# Metabolites in intestinal contents along the gastrointestinal tract of healthy adult dogs

Luminal contents were collected from the duodenum, ileum, colon and rectum of healthy adult hound-type dogs within a few hours of euthanasia for an unrelated study. Small molecules were profiled by gas chromatography–time-of-flight mass spectrometry after chemical derivatization. Along this route, digested food and host secretions are absorbed in the small intestine, while the dense microbial community of the large intestine ferments what remains.

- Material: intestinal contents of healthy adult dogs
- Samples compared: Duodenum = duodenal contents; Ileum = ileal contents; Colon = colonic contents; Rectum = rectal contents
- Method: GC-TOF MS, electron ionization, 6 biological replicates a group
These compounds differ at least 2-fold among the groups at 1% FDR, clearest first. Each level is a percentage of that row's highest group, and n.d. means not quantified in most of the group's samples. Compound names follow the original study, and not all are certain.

| metabolite | Duodenum | Ileum | Colon | Rectum |
| --- | --- | --- | --- | --- |
| Phosphate | 100 | 64 | <1 | <1 |
| 4-Hydroxyphenylacetic acid | <1 | 4 | 32 | 100 |
| Cystine | 100 | 34 | <1 | <1 |
| Ethanolamine | 100 | 49 | <1 | <1 |
| Uric acid | 100 | 49 | <1 | <1 |
| 3-(4-Hydroxyphenyl)propionic acid | <1 | 1 | 20 | 100 |
| Glycine | 93 | 100 | 2 | 2 |
| Glycerol | 100 | 58 | 3 | 2 |
| Cytidine | 100 | 7 | 1 | 1 |
| Proline | 47 | 100 | <1 | <1 |
| Aspartic acid | 100 | 29 | 1 | <1 |
| Serine | 100 | 23 | 1 | 1 |
| Cysteine | 100 | 20 | 2 | 2 |
| Aminomalonic acid | 100 | 48 | 2 | 2 |
| Threonine | 100 | 70 | 3 | 2 |
| Indole-3-acetic acid | 2 | 4 | 32 | 100 |
| Hexitol | 23 | 100 | 2 | 4 |
| Xylitol | 100 | 35 | 2 | 3 |
| Urea | 100 | 23 | 2 | 2 |
| Methionine | 86 | 100 | 3 | 2 |
| 5-Aminovaleric acid | 2 | 9 | 100 | 90 |
| Histidine | 44 | 100 | 2 | 2 |
| Leucine | 44 | 100 | 3 | 2 |
| Isoleucine | 36 | 100 | 3 | 2 |
| Ornithine | 74 | 100 | 2 | 4 |
| Valine | 68 | 100 | 4 | 3 |
| Pyroglutamic acid | 74 | 100 | 4 | 3 |
| Asparagine | 100 | 23 | 4 | 5 |
| Creatinine | 100 | 31 | 2 | 4 |
| Nicotinic acid | 4 | 89 | 100 | 94 |
| Malic acid | 100 | 34 | 8 | 3 |
| Glutamic acid | 70 | 100 | 5 | 4 |
| 2-Oxobutanoic acid | 91 | 100 | 6 | 7 |
| Glycerol 3-phosphate | 100 | 22 | 6 | 4 |
| Alanine | 85 | 100 | 6 | 7 |
| Pipecolic acid | 2 | 4 | 11 | 100 |
| Cytosine | 100 | 18 | 7 | 5 |
| Piperidone | 5 | 13 | 42 | 100 |
| Citric acid | 12 | 100 | 5 | 4 |
| 3-Phenyllactic acid | 3 | 25 | 47 | 100 |
| Lysine | 100 | 39 | 4 | 9 |
| Xylose | 8 | 18 | 80 | 100 |
| Tyrosine | 67 | 100 | 6 | 5 |
| Nicotinamide | 100 | 8 | 4 | 14 |
| 2-Hydroxyhexanoic acid | 6 | 62 | 42 | 100 |
| Fumaric acid | 100 | 56 | 9 | 10 |
| Citrulline | 59 | 100 | 7 | 8 |
| Phenylalanine | 54 | 100 | 6 | 6 |
| Quinic acid | 8 | 16 | 29 | 100 |
| Ribitol | 100 | 21 | 7 | 9 |
| MG 18:0 | 34 | 100 | 10 | 4 |
| Orotic acid | 42 | 100 | 9 | 13 |
| Xanthine | 100 | 72 | 13 | 11 |
| Tryptophan | 45 | 100 | 7 | 10 |
| Thymidine | 100 | 46 | 17 | 7 |
| 2,8-Dihydroxyquinoline | 10 | 100 | 27 | 26 |
| Pyruvic acid | 11 | 100 | 20 | 37 |
| Phosphoethanolamine | 100 | 40 | 17 | 19 |
| Succinic semialdehyde | 100 | 82 | 15 | 22 |
| 2,5-Dihydroxypyrazine | 100 | 12 | 10 | 17 |
| Glycerol 3-galactoside | 77 | 100 | 18 | 21 |
| Sinapic acid | 12 | 22 | 82 | 100 |
| 2-Oxoglutaric acid | 10 | 100 | 28 | 32 |
| Glycyl-Tyrosine | 48 | 100 | 19 | 8 |
| Xanthosine | 100 | 43 | 17 | 12 |
| 3,4-Dihydroxyphenylacetic acid | 7 | 12 | 23 | 100 |
| Glucoheptulose | 12 | 100 | 14 | 11 |
| 2-Deoxytetronic acid | 16 | 20 | 53 | 100 |
| Gluconic acid | 100 | 47 | 14 | 22 |
| Threonic acid | 46 | 100 | 15 | 24 |
| Glutamyl-valine | 84 | 100 | 15 | 11 |
| Guanine | 13 | 100 | 53 | 37 |
| 7-Methylguanine | 18 | 30 | 100 | 75 |
| Spermidine | 9 | 42 | 28 | 100 |
| 6-Deoxyglucose | 8 | 20 | 64 | 100 |
| trans-4-Hydroxyproline | 11 | 12 | 24 | 100 |
| Glycolic acid | 18 | 28 | 100 | 92 |
| Vanillic acid | 14 | 32 | 42 | 100 |
| Glutaric acid | 13 | 32 | 46 | 100 |
| Galacturonic acid | 100 | 67 | 20 | 12 |
| Glycerol 2-phosphate | 100 | 29 | 18 | 26 |
| Lactamide | 100 | 84 | 16 | 11 |
| Homoserine | 18 | 47 | 97 | 100 |
| Methyl galactoside | 21 | 39 | 93 | 100 |
| Glucose 1-phosphate | 26 | 100 | 18 | 19 |
| 4-Hydroxybenzoic acid | 14 | 38 | 43 | 100 |
| Linoleic acid | 100 | 83 | 14 | 43 |
| 3,6-Anhydrogalactose | 23 | 99 | 80 | 100 |
| Galactinol | 15 | 100 | 24 | 25 |
| Heptadecanoic acid | 25 | 100 | 38 | 29 |
| Fucose | 19 | 36 | 100 | 68 |
| Allantoic acid | 32 | 100 | 27 | 21 |
| 2,4-Diaminobutyric acid | 100 | 84 | 20 | 42 |
| N-Acetylhexosamine | 100 | 32 | 25 | 24 |
| Phenylacetic acid | 17 | 20 | 79 | 100 |
| Lactose | 100 | 56 | 21 | 20 |
| 2-Hydroxyglutaric acid | 23 | 60 | 84 | 100 |
| Fructose | 100 | 23 | 46 | 59 |
| Cholesterol | 79 | 100 | 47 | 23 |
| Cysteinylglycine | 100 | 30 | 19 | 23 |
| Azelaic acid | 29 | 37 | 42 | 100 |
| Dihydroxyacetone | 100 | 36 | 28 | 52 |
| Maltotriose | 28 | 49 | 63 | 100 |
| Glucose | 29 | 40 | 58 | 100 |
| Stearic acid | 45 | 100 | 48 | 62 |

Free amino acids such as serine, aspartic acid, leucine and valine are at their highest in the duodenum or ileum and fall to a few percent of that level in colon and rectum, consistent with absorption in the small intestine. Bacterial breakdown products of aromatic amino acids (4-hydroxyphenylacetic acid, 3-(4-hydroxyphenyl)propionic acid, indole-3-acetic acid) peak in the rectum, and 5-aminovaleric acid, a product of bacterial amino acid fermentation, peaks in the colon. The samples were taken post mortem and luminal contents vary with diet and timing of the last meal, so levels can differ widely between animals.